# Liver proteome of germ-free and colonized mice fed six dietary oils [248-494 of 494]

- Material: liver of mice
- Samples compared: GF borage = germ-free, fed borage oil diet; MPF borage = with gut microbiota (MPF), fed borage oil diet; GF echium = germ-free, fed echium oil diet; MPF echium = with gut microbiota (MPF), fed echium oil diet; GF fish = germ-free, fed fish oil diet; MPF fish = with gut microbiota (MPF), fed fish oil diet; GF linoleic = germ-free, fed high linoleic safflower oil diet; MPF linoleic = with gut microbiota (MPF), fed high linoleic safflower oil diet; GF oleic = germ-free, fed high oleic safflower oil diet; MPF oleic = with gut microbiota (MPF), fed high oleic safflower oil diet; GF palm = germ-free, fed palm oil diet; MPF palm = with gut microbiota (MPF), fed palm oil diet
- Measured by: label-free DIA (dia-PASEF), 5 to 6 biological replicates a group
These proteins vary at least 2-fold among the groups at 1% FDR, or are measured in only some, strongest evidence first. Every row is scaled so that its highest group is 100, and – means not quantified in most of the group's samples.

symbol,accession,protein name,GF borage,MPF borage,GF echium,MPF echium,GF fish,MPF fish,GF linoleic,MPF linoleic,GF oleic,MPF oleic,GF palm,MPF palm
Rab1b,Q9D1G1,Ras-related protein Rab-1B,69,82,80,74,49,51,70,81,74,100,62,85
Cyp2c55,Q9D816,Cytochrome P450 2C55,74,50,73,45,55,100,61,40,51,37,76,46
Cd36,Q08857,Platelet glycoprotein 4,66,58,63,77,40,65,70,87,74,95,76,100
Cfap36,Q8C6E0,Cilia- and flagella-associated protein 36,75,84,79,91,61,49,67,100,87,97,67,99
Atp5mg,Q9CPQ8,"ATP synthase F(0) complex subunit g, mitochondrial",60,80,78,48,81,100,68,66,59,54,63,43
Orm2,P07361,Alpha-1-acid glycoprotein 2,39,52,33,77,32,35,26,63,41,60,41,100
Hycc1,Q6P9N1,Hyccin,67,46,51,100,36,59,78,78,79,68,90,93
Pygl,Q9ET01,"Glycogen phosphorylase, liver form",81,72,73,64,88,100,74,74,76,57,77,49
Ntan1,Q64311,Protein N-terminal asparagine amidohydrolase,84,96,71,90,71,41,76,88,100,93,80,98
Pum3,Q8BKS9,Pumilio homolog 3,77,73,64,65,100,84,76,60,61,49,54,55
P01843,P01843,Ig lambda-1 chain C region,51,94,49,72,57,80,38,78,40,93,53,100
Eif4ebp1,Q60876,Eukaryotic translation initiation factor 4E-binding protein 1,79,99,88,80,53,26,71,59,89,100,72,64
Pklr,P53657,Pyruvate kinase PKLR,73,98,61,86,48,74,89,100,88,82,84,89
Etnppl,Q8BWU8,Ethanolamine-phosphate phospho-lyase,75,73,64,45,70,100,58,51,62,40,63,33
Abcb7,Q61102,"Iron-sulfur clusters transporter ABCB7, mitochondrial",93,72,77,80,35,70,99,83,70,88,89,100
Chchd6,Q91VN4,MICOS complex subunit Mic25,70,69,79,80,49,57,63,87,59,98,76,100
Znrd2,P56873,Protein ZNRD2,74,88,92,100,57,37,76,98,92,95,92,85
Adam17,Q9Z0F8,Disintegrin and metalloproteinase domain-containing protein 17,98,66,83,68,64,45,70,94,100,68,85,69
Wdr45b,Q9CR39,WD repeat domain phosphoinositide-interacting protein 3,78,68,67,53,75,100,71,54,64,50,77,50
Sult1d1,Q3UZZ6,Sulfotransferase 1 family member D1,89,84,100,53,69,71,89,64,80,57,85,43
Fkbp8,O35465,Peptidyl-prolyl cis-trans isomerase FKBP8,78,85,87,77,44,50,72,100,86,90,80,88
Serpina1d,Q00897,Alpha-1-antitrypsin 1-4,49,72,56,68,49,42,61,80,72,87,69,100
Pdcd11,Q6NS46,Protein RRP5 homolog,60,61,53,53,100,84,78,49,59,46,59,51
Arsa,P50428,Arylsulfatase A,59,69,60,96,49,56,65,79,68,100,66,97
Ctps1,P70698,CTP synthase 1,60,47,60,100,69,82,57,80,62,82,67,73
Timm8a1,Q9WVA2,Mitochondrial import inner membrane translocase subunit Tim8 A,64,88,75,75,53,47,75,76,62,100,63,90
Tecr,Q9CY27,Very-long-chain enoyl-CoA reductase,98,62,81,75,31,75,74,74,77,67,100,75
Hsd11b1,P50172,11-beta-hydroxysteroid dehydrogenase 1,94,71,100,59,39,65,87,59,69,67,84,64
Egfr,Q01279,Epidermal growth factor receptor,55,60,43,49,65,100,55,45,56,43,59,45
Fcsk,Q7TMC8,L-fucose kinase,85,47,58,60,83,100,77,58,49,49,64,48
Cisd1,Q91WS0,CDGSH iron-sulfur domain-containing protein 1,74,81,100,89,41,77,73,77,77,64,82,65
Gstp2,P46425,Glutathione S-transferase P 2,48,79,51,60,100,93,61,55,45,65,44,48
Ttc39c,Q8VE09,Tetratricopeptide repeat protein 39C,88,64,68,53,81,100,80,60,62,61,77,46
Mcm7,Q61881,DNA replication licensing factor MCM7,45,47,49,100,36,60,46,78,57,99,65,81
Hsd17b12,O70503,Very-long-chain 3-oxoacyl-CoA reductase,88,54,84,84,31,80,80,82,71,88,82,100
Igfbp2,P47877,Insulin-like growth factor-binding protein 2,61,47,86,53,100,72,70,40,54,55,58,47
Dolpp1,Q9JMF7,Dolichyldiphosphatase 1,87,48,59,73,26,53,100,50,80,75,70,80
Tpd52l2,Q9CYZ2,Tumor protein D54,80,94,87,92,59,44,81,84,100,93,83,94
Rps9,Q6ZWN5,Small ribosomal subunit protein uS4,61,69,63,47,95,100,51,60,53,44,49,48
Sult1c2,Q9D939,Sulfotransferase 1C2,100,80,84,69,46,51,87,77,82,66,82,61
Ercc4,Q9QZD4,DNA repair endonuclease XPF,97,68,75,70,78,100,68,69,75,36,69,32
Lrrc41,Q8K1C9,Leucine-rich repeat-containing protein 41,73,69,75,68,100,99,86,66,64,46,76,69
Pawr,Q925B0,PRKC apoptosis WT1 regulator protein,66,95,67,86,62,35,65,78,81,100,63,67
Gsn,P13020,Gelsolin,34,47,33,61,34,41,43,79,49,53,56,100
Tm9sf3,Q9ET30,Transmembrane 9 superfamily member 3,98,60,79,90,39,66,100,75,68,81,68,68
Apoa2,P09813,Apolipoprotein A-II,48,79,52,78,46,35,58,100,84,93,56,78
Sgpl1,Q8R0X7,Sphingosine-1-phosphate lyase 1,100,57,76,73,36,89,77,63,70,64,95,82
Zer1,Q80ZJ6,Protein zer-1 homolog,93,61,67,57,78,100,89,57,65,50,67,73
Snrpa,Q62189,U1 small nuclear ribonucleoprotein A,56,56,51,44,61,100,54,49,46,42,36,56
Slc25a13,Q9QXX4,"Electrogenic aspartate/glutamate antiporter SLC25A13, mitochondrial",99,64,92,74,41,67,84,69,67,76,100,79
Abcb4,P21440,Phosphatidylcholine translocator ABCB4,72,50,67,83,35,71,78,87,62,82,76,100
Rpl15,Q9CZM2,Large ribosomal subunit protein eL15,48,62,50,40,60,100,45,64,40,36,63,48
Slc25a5,P51881,ADP/ATP translocase 2,85,75,84,89,45,73,83,100,79,90,86,92
Crip1,P63254,Cysteine-rich protein 1,70,84,74,87,63,29,81,73,86,78,100,44
Esrrg,P62509,Estrogen-related receptor gamma,93,63,100,47,98,71,79,68,78,34,66,88
Mrpl20,Q9CQL4,Large ribosomal subunit protein bL20m,57,70,65,55,100,38,46,33,64,28,54,30
Tomm5,B1AXP6,Mitochondrial import receptor subunit TOM5 homolog,65,78,97,51,69,100,61,58,58,46,69,39
Uap1l1,Q3TW96,UDP-N-acetylhexosamine pyrophosphorylase-like protein 1,44,47,44,86,48,44,58,99,55,99,48,100
Map4,P27546,Microtubule-associated protein 4,78,84,83,100,72,41,77,85,100,93,91,91
Trim33,Q99PP7,E3 ubiquitin-protein ligase TRIM33,66,57,61,37,100,100,63,50,55,41,57,47
Rwdd4,Q9CPR1,RWD domain-containing protein 4,58,72,49,67,54,53,63,72,52,100,29,88
C1qb,P14106,Complement C1q subcomponent subunit B,46,72,49,82,51,58,53,100,56,75,54,82
Coq8b,Q566J8,"Atypical kinase COQ8B, mitochondrial",78,63,69,73,97,100,82,62,63,49,76,69
Pigs,Q6PD26,GPI-anchor transamidase component PIGS,72,30,75,66,29,69,100,70,65,73,76,87
Desi2,Q9D291,Deubiquitinase DESI2,–,47,–,81,29,41,42,81,79,64,36,100
Vkorc1l1,Q6TEK5,Vitamin K epoxide reductase complex subunit 1-like protein 1,80,63,74,87,31,67,86,85,81,95,85,100
Lacc1,Q8BZT9,Purine nucleoside phosphorylase LACC1,59,59,70,78,52,38,54,73,60,100,73,96
Aacs,Q9D2R0,Acetoacetyl-CoA synthetase,81,94,58,73,42,63,71,92,74,100,67,84
Nol6,Q8R5K4,Nucleolar protein 6,81,53,70,81,64,100,75,63,62,34,73,–
Rpa3,Q9CQ71,Replication protein A 14 kDa subunit,71,85,78,89,66,44,65,87,87,100,76,86
Trappc6b,Q9D289,Trafficking protein particle complex subunit 6B,66,52,71,64,77,100,60,40,53,58,67,50
Gimd1,E9PW74,GTPase IMAP family member GIMD1,71,64,57,64,41,55,76,86,71,84,57,100
Ipo4,Q8VI75,Importin-4,69,49,65,54,100,84,78,63,57,50,65,43
Avl9,Q80U56,Late secretory pathway protein AVL9 homolog,73,68,79,45,76,100,80,44,64,55,84,55
Herpud2,Q9JJC9,Homocysteine-responsive endoplasmic reticulum-resident ubiquitin-like domain member 2 protein,58,83,61,88,45,53,58,81,73,100,57,80
Tspan4,Q9DCK3,Tetraspanin-4,100,36,77,55,43,86,97,52,62,45,74,65
Aqp1,Q02013,Aquaporin-1,90,55,51,54,32,73,100,58,59,58,80,90
Emc1,Q8C7X2,ER membrane protein complex subunit 1,93,64,88,81,38,76,86,85,73,65,91,100
Cept1,Q8BGS7,Choline/ethanolaminephosphotransferase 1,100,69,89,68,35,71,85,81,62,71,100,77
Tm9sf2,P58021,Transmembrane 9 superfamily member 2,100,61,80,64,37,69,74,70,67,62,76,83
Cyp2c70,Q91W64,Cytochrome P450 2C70,81,53,68,41,54,77,65,44,64,51,100,48
Gnpat,P98192,Dihydroxyacetone phosphate acyltransferase,65,52,72,90,42,62,65,81,69,100,89,73
Apoo,Q9DCZ4,MICOS complex subunit Mic26,68,66,71,59,79,100,65,63,57,49,64,57
Ints5,Q8CHT3,Integrator complex subunit 5,71,68,47,53,84,100,66,44,48,36,64,–
Lmf1,Q3U3R4,Lipase maturation factor 1,96,65,89,74,33,77,80,69,65,64,100,89
Prpf38a,Q4FK66,Pre-mRNA-splicing factor 38A,85,68,68,61,74,100,73,33,72,53,74,56
Hsd17b13,Q8VCR2,17-beta-hydroxysteroid dehydrogenase 13,100,58,72,83,37,98,92,91,73,96,84,71
Lgals3,P16110,Galectin-3,45,48,41,74,59,100,46,62,49,84,50,75
Lpgat1,Q91YX5,Acyl-CoA:lysophosphatidylglycerol acyltransferase 1,74,51,66,65,29,60,62,65,61,60,70,100
Cyp4b1,Q64462,Cytochrome P450 4B1,97,51,64,91,34,76,100,83,90,87,87,60
Abcc2,Q8VI47,ATP-binding cassette sub-family C member 2,86,66,81,95,40,73,100,89,62,85,99,91
Pltp,P55065,Phospholipid transfer protein,47,48,44,86,47,45,45,86,71,62,59,100
Slc27a4,Q91VE0,Long-chain fatty acid transport protein 4,67,54,58,71,50,79,57,84,34,80,60,100
Dock5,B2RY04,Dedicator of cytokinesis protein 5,63,44,58,45,79,100,77,75,47,56,65,46
Ghr,P16882,Growth hormone receptor,78,82,91,72,56,50,73,82,100,79,79,73
Ncbp1,Q3UYV9,Nuclear cap-binding protein subunit 1,67,47,65,47,84,100,77,52,58,47,73,57
Slc1a2,P43006,Excitatory amino acid transporter 2,90,63,71,63,43,52,84,59,55,51,84,100
Slc25a45,Q8CFJ7,Solute carrier family 25 member 45,83,64,77,69,37,70,75,66,69,69,80,100
Mul1,Q8VCM5,Mitochondrial ubiquitin ligase activator of NFKB 1,41,65,34,44,79,100,32,58,34,42,61,51
Slc22a27,Q76M72,Solute carrier family 22 member 27,100,57,84,59,37,72,88,57,71,71,74,82
Slc27a5,Q4LDG0,Long-chain fatty acid transport protein 5,100,61,87,64,38,74,88,64,71,75,95,63
Gba2,Q69ZF3,Non-lysosomal glucosylceramidase,95,77,72,54,42,100,79,33,43,59,95,81
Cdk2ap1,O35207,Cyclin-dependent kinase 2-associated protein 1,66,84,64,96,67,34,74,56,100,79,68,74
St6gal1,Q64685,"Beta-galactoside alpha-2,6-sialyltransferase 1",96,85,72,71,45,54,76,93,80,71,68,100
Fgl1,Q71KU9,Fibrinogen-like protein 1,92,100,50,51,66,75,53,33,47,39,53,51
Gp1ba,O35930,Platelet glycoprotein Ib alpha chain,74,36,–,46,51,41,43,51,47,–,100,89
Smim12,Q78RX3,Small integral membrane protein 12,45,51,67,47,61,100,57,47,55,41,61,36
Coch,Q62507,Cochlin,81,62,66,45,98,100,80,53,82,47,74,54
Sdhc,Q9CZB0,"Succinate dehydrogenase cytochrome b560 subunit, mitochondrial",97,67,84,79,47,88,95,77,88,81,100,75
Cwc22,Q8C5N3,Pre-mRNA-splicing factor CWC22 homolog,72,49,65,42,86,100,64,54,59,44,67,55
Clic5,Q8BXK9,Chloride intracellular channel protein 5,79,65,83,74,77,100,82,68,76,60,72,44
Atp2a2,O55143,Sarcoplasmic/endoplasmic reticulum calcium ATPase 2,100,61,86,72,37,79,81,79,59,71,88,93
Cbr1,P48758,Carbonyl reductase [NADPH] 1,56,67,61,69,54,47,62,79,62,100,48,87
Crygn,Q8VHL5,Gamma-crystallin N,57,94,49,83,50,55,63,89,68,100,79,79
Akap12,Q9WTQ5,A-kinase anchor protein 12,73,100,76,71,41,59,68,78,77,86,81,73
Ndufa2,Q9CQ75,NADH dehydrogenase [ubiquinone] 1 alpha subcomplex subunit 2,50,76,52,66,44,49,58,65,59,100,54,65
Plcl2,Q8K394,Inactive phospholipase C-like protein 2,81,42,70,75,84,100,84,70,47,67,72,84
Mcm3ap,Q9WUU9,Germinal-center associated nuclear protein,65,75,98,53,100,75,60,44,98,49,65,68
Phkb,Q7TSH2,Phosphorylase b kinase regulatory subunit beta,84,56,61,59,82,100,77,59,65,55,60,42
Cgref1,Q8R1U2,Cell growth regulator with EF hand domain protein 1,44,54,42,78,–,48,52,100,65,85,58,82
Slc25a51,Q5HZI9,Mitochondrial nicotinamide adenine dinucleotide transporter SLC25A51,100,88,83,75,46,69,73,62,87,86,88,99
Ncln,Q8VCM8,BOS complex subunit NCLN,92,65,86,73,44,80,86,72,75,74,100,91
Rpl36,P47964,Large ribosomal subunit protein eL36,53,100,62,95,58,45,52,69,73,98,55,100
Sts,P50427,Steryl-sulfatase,83,73,87,96,49,74,95,100,77,96,84,80
Dhrs7,Q9CXR1,Dehydrogenase/reductase SDR family member 7,71,53,73,95,40,71,94,91,72,65,100,94
G6pc1,P35576,Glucose-6-phosphatase catalytic subunit 1,100,66,85,92,42,93,84,89,76,86,87,85
Ston2,Q8BZ60,Stonin-2,49,63,96,75,56,53,41,95,100,76,47,78
Pxmp2,P42925,Peroxisomal membrane protein 2,91,50,73,63,36,65,73,61,71,59,100,69
Cyb5r3,Q9DCN2,NADH-cytochrome b5 reductase 3,60,69,67,69,41,66,79,86,73,90,65,100
Tlk1,Q8C0V0,Serine/threonine-protein kinase tousled-like 1,95,64,68,61,100,86,94,48,83,46,91,49
Pdcd4,Q61823,Programmed cell death protein 4,84,71,82,61,73,84,100,71,89,63,81,49
Cltc,Q68FD5,Clathrin heavy chain 1,66,43,53,52,63,100,61,47,52,49,56,52
Acad11,Q80XL6,Acyl-CoA dehydrogenase family member 11,59,44,71,73,100,72,69,76,72,71,71,65
Slc35a3,Q8R1T4,UDP-N-acetylglucosamine transporter,100,47,89,54,38,74,86,58,61,44,98,61
Nol11,Q8BJW5,Nucleolar protein 11,53,64,63,54,90,100,69,53,66,41,60,75
Nqo1,Q64669,NAD(P)H dehydrogenase [quinone] 1,72,71,65,86,47,68,61,86,64,97,65,100
Ephx1,Q9D379,Epoxide hydrolase 1,70,57,65,94,45,100,70,97,55,82,72,95
Cnot2,Q8C5L3,CCR4-NOT transcription complex subunit 2,91,73,72,62,84,100,76,54,74,46,80,51
Slc25a11,Q9CR62,Mitochondrial 2-oxoglutarate/malate carrier protein,93,75,92,94,48,72,84,78,84,86,100,81
Nat8f1,Q9JIZ0,N-acetyltransferase 8F1,99,73,94,63,48,74,100,59,67,65,94,65
Abtb2,Q7TQI7,Ankyrin repeat and BTB/POZ domain-containing protein 2,76,42,61,61,100,85,74,–,52,–,–,–
Pex39,Q9D727,Peroxisomal biogenesis factor 39,78,90,67,89,74,36,70,86,78,100,79,75
Hm13,Q9D8V0,Signal peptide peptidase,84,66,83,69,36,66,81,71,63,100,76,41
Mrps16,Q9CPX7,Small ribosomal subunit protein bS16m,71,69,78,65,95,100,76,67,68,48,60,58
Slc25a12,Q8BH59,"Electrogenic aspartate/glutamate antiporter SLC25A12, mitochondrial",100,69,77,71,47,70,87,71,71,72,89,83
Mtss1,Q8R1S4,Protein MTSS 1,83,100,68,47,78,82,83,62,76,55,72,55
Rpl4,Q9D8E6,Large ribosomal subunit protein uL4,50,78,63,63,95,100,55,56,57,52,60,58
Fam107b,Q3TGF2,Protein FAM107B,75,100,81,91,51,47,71,99,81,88,90,91
Stom,P54116,Stomatin,68,64,79,82,43,57,100,83,83,94,84,98
Myl6,Q60605,Myosin light polypeptide 6,64,76,67,69,59,50,66,85,67,94,68,100
Rps13,P62301,Small ribosomal subunit protein uS15,68,76,62,57,100,94,57,53,74,43,63,44
Mlf2,Q99KX1,Myeloid leukemia factor 2,74,100,94,68,69,49,66,80,91,83,92,74
Rpl31,P62900,Large ribosomal subunit protein eL31,55,71,52,71,58,50,50,83,64,100,59,85
Rpl7,P14148,Large ribosomal subunit protein uL30,83,100,81,80,39,87,76,76,71,79,68,82
Cox7c,P17665,"Cytochrome c oxidase subunit 7C, mitochondrial",60,46,55,50,67,100,39,60,45,49,46,38
Immp2l,Q8BPT6,Mitochondrial inner membrane protease subunit 2,68,74,55,90,63,39,67,90,100,94,56,82
Zbtb33,Q8BN78,Transcriptional regulator Kaiso,39,46,100,–,67,–,64,36,–,57,86,–
Rpp38,Q80UU2,Ribonuclease P protein subunit p38,94,51,66,63,97,100,68,80,68,45,84,76
Ddx54,Q8K4L0,ATP-dependent RNA helicase DDX54,78,62,69,51,87,100,67,72,48,51,69,43
Ctsc,P97821,Dipeptidyl peptidase 1,64,71,44,65,73,100,61,62,57,81,50,86
Eif4e3,Q9DBB5,Eukaryotic translation initiation factor 4E type 3,78,58,63,55,65,69,86,49,60,52,100,67
Q9CRC3,Q9CRC3,UPF0235 protein C15orf40 homolog,70,91,84,93,66,49,64,92,96,84,100,92
Acsl5,Q8JZR0,Long-chain-fatty-acid--CoA ligase 5,93,63,100,91,39,84,95,95,81,93,91,73
Rnf149,Q3U2C5,E3 ubiquitin-protein ligase RNF149,79,83,75,–,39,57,73,78,79,87,72,100
Sec61b,Q9CQS8,Protein transport protein Sec61 subunit beta,86,88,81,91,48,60,100,90,68,96,94,52
Chmp1b1,Q99LU0,Charged multivesicular body protein 1B1,58,89,68,71,59,50,77,72,70,100,71,84
Cyc1,Q9D0M3,"Cytochrome c1, heme protein, mitochondrial",72,69,81,53,64,100,65,59,60,49,64,58
Pum1,Q80U78,Pumilio homolog 1,73,62,84,59,100,86,75,53,91,48,66,53
Cyp2c54,Q6XVG2,Cytochrome P450 2C54,93,49,95,55,76,89,87,52,65,50,100,53
Selenbp2,Q63836,Selenium-binding protein 2,45,55,41,44,100,78,54,43,41,53,40,39
Mcm3,P25206,DNA replication licensing factor MCM3,61,65,44,73,58,67,51,81,56,89,58,100
Cfi,Q61129,Complement factor I,56,60,43,56,40,41,54,81,59,54,58,100
Hsd17b7,O88736,3-keto-steroid reductase/17-beta-hydroxysteroid dehydrogenase 7,88,72,90,86,49,66,85,89,73,100,81,92
Tmem19,Q91W52,Transmembrane protein 19,99,63,71,92,42,72,100,65,65,100,79,65
S100a4,P07091,Protein S100-A4,50,42,40,59,42,44,57,64,51,74,50,100
Rfc5,Q9D0F6,Replication factor C subunit 5,67,65,75,59,80,100,60,54,54,38,81,90
Msr1,P30204,Macrophage scavenger receptor types I and II,70,62,62,53,41,100,59,75,47,64,77,86
Gstp1,P19157,Glutathione S-transferase P 1,49,81,55,64,88,100,57,60,45,69,46,66
Slco1a1,Q9QXZ6,Solute carrier organic anion transporter family member 1A1,77,61,79,39,60,100,95,52,65,40,88,51
Rdh16,O54909,Retinol dehydrogenase 16,82,58,100,80,42,61,71,78,80,93,93,78
Cyp4v2,Q9DBW0,Cytochrome P450 4V2,82,63,60,52,68,100,70,48,49,51,77,64
Ints4,Q8CIM8,Integrator complex subunit 4,77,70,68,59,89,100,87,65,66,49,67,62
Acnat2,Q8BGG9,Acyl-coenzyme A amino acid N-acyltransferase 2,76,100,69,54,44,52,61,64,53,40,79,56
Mcm4,P49717,DNA replication licensing factor MCM4,47,61,72,86,57,40,52,80,56,100,66,100
Atp1a1,Q8VDN2,Sodium/potassium-transporting ATPase subunit alpha-1,92,63,83,73,40,100,91,77,69,83,87,87
Bnip3,O55003,BCL2/adenovirus E1B 19 kDa protein-interacting protein 3,71,69,100,92,47,57,90,74,85,78,84,70
Cyp2j5,O54749,Cytochrome P450 2J5,91,61,88,60,43,83,73,60,75,61,100,60
Pex11a,Q9Z211,Peroxisomal membrane protein 11A,71,60,58,82,45,69,72,84,65,100,82,89
Taf6,Q62311,Transcription initiation factor TFIID subunit 6,94,75,88,62,78,99,100,82,89,51,85,49
Cavin1,O54724,Caveolae-associated protein 1,68,100,56,78,49,49,62,94,68,86,92,89
Mcrip2,Q9CQB2,MAPK regulated corepressor interacting protein 2,49,74,85,82,80,52,57,96,100,91,66,97
Spp2,Q8K1I3,Secreted phosphoprotein 24,49,55,48,100,51,47,56,88,61,96,49,68
Samd9l,Q69Z37,Sterile alpha motif domain-containing protein 9-like,94,72,70,79,46,73,79,80,77,100,84,98
Slc2a2,P14246,"Solute carrier family 2, facilitated glucose transporter member 2",100,66,83,78,42,79,91,72,72,66,86,80
Rsl1d1,Q8BVY0,Ribosomal L1 domain-containing protein 1,74,86,69,78,100,90,82,68,69,61,71,48
Nsdhl,Q9R1J0,"Sterol-4-alpha-carboxylate 3-dehydrogenase, decarboxylating",71,61,72,91,41,62,58,88,80,100,80,96
St3gal4,Q91Y74,"CMP-N-acetylneuraminate-beta-galactosamide-alpha-2,3-sialyltransferase 4",100,83,80,51,54,62,84,61,79,47,88,54
Acbd6,Q9D061,Acyl-CoA-binding domain-containing protein 6,75,93,91,100,66,50,73,83,80,81,74,61
Dennd1b,Q3U1T9,DENN domain-containing protein 1B,73,83,73,85,61,42,62,93,62,95,66,100
Ppp1r37,Q8BKR5,Protein phosphatase 1 regulatory subunit 37,78,77,90,57,100,96,91,67,91,46,90,62
Osgepl1,Q6PEB4,"tRNA N6-adenosine threonylcarbamoyltransferase, mitochondrial",100,47,82,60,85,86,77,45,83,49,94,73
C8b,Q8BH35,Complement component C8 beta chain,79,84,61,80,93,100,92,64,77,45,100,53
Vnn1,Q9Z0K8,Pantetheinase,59,47,66,99,69,71,70,91,55,98,61,100
Gbp1,Q01514,Guanylate-binding protein 1,100,63,74,54,95,77,84,67,67,58,84,45
Abhd6,Q8R2Y0,Monoacylglycerol lipase ABHD6,100,47,84,78,56,96,73,70,64,42,77,94
Tf,Q921I1,Serotransferrin,41,57,41,70,47,42,46,92,61,54,62,100
Heatr5b,Q8C547,HEAT repeat-containing protein 5B,78,70,67,66,78,100,82,54,58,56,61,49
F8a1,Q00558,40-kDa huntingtin-associated protein,71,56,50,59,72,100,59,60,71,60,59,57
Dad1,P61804,Dolichyl-diphosphooligosaccharide--protein glycosyltransferase subunit DAD1,72,64,60,69,60,52,87,62,56,100,48,76
Gatad2a,Q8CHY6,Transcriptional repressor p66 alpha,78,89,87,94,67,45,73,86,83,81,100,89
Cyp1a2,P00186,Cytochrome P450 1A2,99,57,96,75,73,91,99,64,59,47,100,68
Maob,Q8BW75,Amine oxidase [flavin-containing] B,92,70,100,79,50,81,82,68,68,71,90,65
Noc2l,Q9WV70,Nucleolar complex protein 2 homolog,68,58,47,51,82,100,63,67,59,58,58,69
Nde1,Q9CZA6,Nuclear distribution protein nudE homolog 1,88,77,77,85,75,47,82,70,83,78,100,68
Fbxl4,Q8BH70,F-box/LRR-repeat protein 4,100,44,53,85,58,74,78,81,85,75,73,80
C1qc,Q02105,Complement C1q subcomponent subunit C,54,62,49,80,74,85,65,91,66,100,69,78
Cox15,Q8BJ03,Heme A synthase COX15,93,55,92,74,44,72,100,78,71,72,98,83
Rassf6,Q80UQ2,Ras association domain-containing protein 6,61,51,59,78,47,44,59,90,68,98,82,100
Cisd2,Q9CQB5,CDGSH iron-sulfur domain-containing protein 2,91,71,79,90,50,66,96,89,71,91,89,100
Npm3,Q9CPP0,Nucleoplasmin-3,76,79,91,80,89,47,72,66,100,74,92,74
Ugt3a1,Q3UP75,UDP-glucuronosyltransferase 3A1,81,55,100,67,43,81,81,68,60,54,92,69
Als2cl,Q60I26,ALS2 C-terminal-like protein,81,71,74,57,83,100,81,61,55,50,73,–
Ugt3a2,Q8JZZ0,UDP-glucuronosyltransferase 3A2,94,59,92,83,44,81,85,80,55,70,97,100
Cyp4f14,Q9EP75,Leukotriene-B4 omega-hydroxylase 3,100,55,85,61,50,84,81,55,70,50,100,75
P01638,P01638,Ig kappa chain V-V region L6,64,48,49,52,100,76,73,62,47,52,46,69
Cd82,P40237,CD82 antigen,83,44,84,57,57,100,81,52,73,50,89,83
Acot2,Q9QYR9,"Acyl-coenzyme A thioesterase 2, mitochondrial",62,50,64,85,70,62,72,84,71,78,72,100
Bcap29,Q61334,B-cell receptor-associated protein 29,71,50,73,62,85,100,58,56,47,48,61,50
Cyp2c50,Q91X77,Cytochrome P450 2C50,93,49,87,57,58,81,85,57,70,56,100,63
Rtp3,Q5QGU6,Receptor-transporting protein 3,81,90,77,59,100,97,87,58,87,55,86,47
Nek6,Q9ES70,Serine/threonine-protein kinase Nek6,71,56,75,76,100,95,59,59,67,47,54,68
Sptlc2,P97363,Serine palmitoyltransferase 2,66,62,49,87,68,100,68,60,57,62,82,87
Myof,Q69ZN7,Myoferlin,85,–,48,64,–,93,98,74,–,55,100,–
Gpx3,P46412,Glutathione peroxidase 3,45,63,45,71,58,65,55,86,54,67,55,100
Sfxn3,Q91V61,Sideroflexin-3,81,92,93,100,49,72,96,99,90,93,78,87
Sigmar1,O55242,Sigma non-opioid intracellular receptor 1,88,74,77,74,50,68,84,73,74,79,100,92
Nubp2,Q9R061,Cytosolic Fe-S cluster assembly factor NUBP2,84,88,79,87,62,47,76,100,90,86,88,76
Adcy9,P51830,Adenylate cyclase type 9,82,67,66,70,81,100,70,53,81,47,78,69
Sfxn1,Q99JR1,Sideroflexin-1,93,91,86,89,49,100,87,86,71,91,71,81
Cbr3,Q8K354,Carbonyl reductase [NADPH] 3,55,55,56,68,52,50,58,86,56,100,50,76
Ubqln2,Q9QZM0,Ubiquilin-2,57,100,74,86,53,48,59,81,90,77,80,68
Faim,Q9WUD8,Fas apoptotic inhibitory molecule 1,72,66,67,77,48,76,61,100,72,80,81,72
Cd163,Q2VLH6,Scavenger receptor cysteine-rich type 1 protein M130,74,71,90,48,80,82,91,49,74,62,100,76
Enpp6,Q8BGN3,Glycerophosphocholine cholinephosphodiesterase ENPP6,–,–,–,–,–,49,–,–,–,100,–,79
F12,Q80YC5,Coagulation factor XII,54,57,49,84,53,53,58,84,60,66,65,100
Eif1b,Q9CXU9,Eukaryotic translation initiation factor 1b,67,91,79,100,73,48,67,78,85,85,89,93
Itgb3,O54890,Integrin beta-3,73,50,50,61,54,89,68,63,59,53,81,100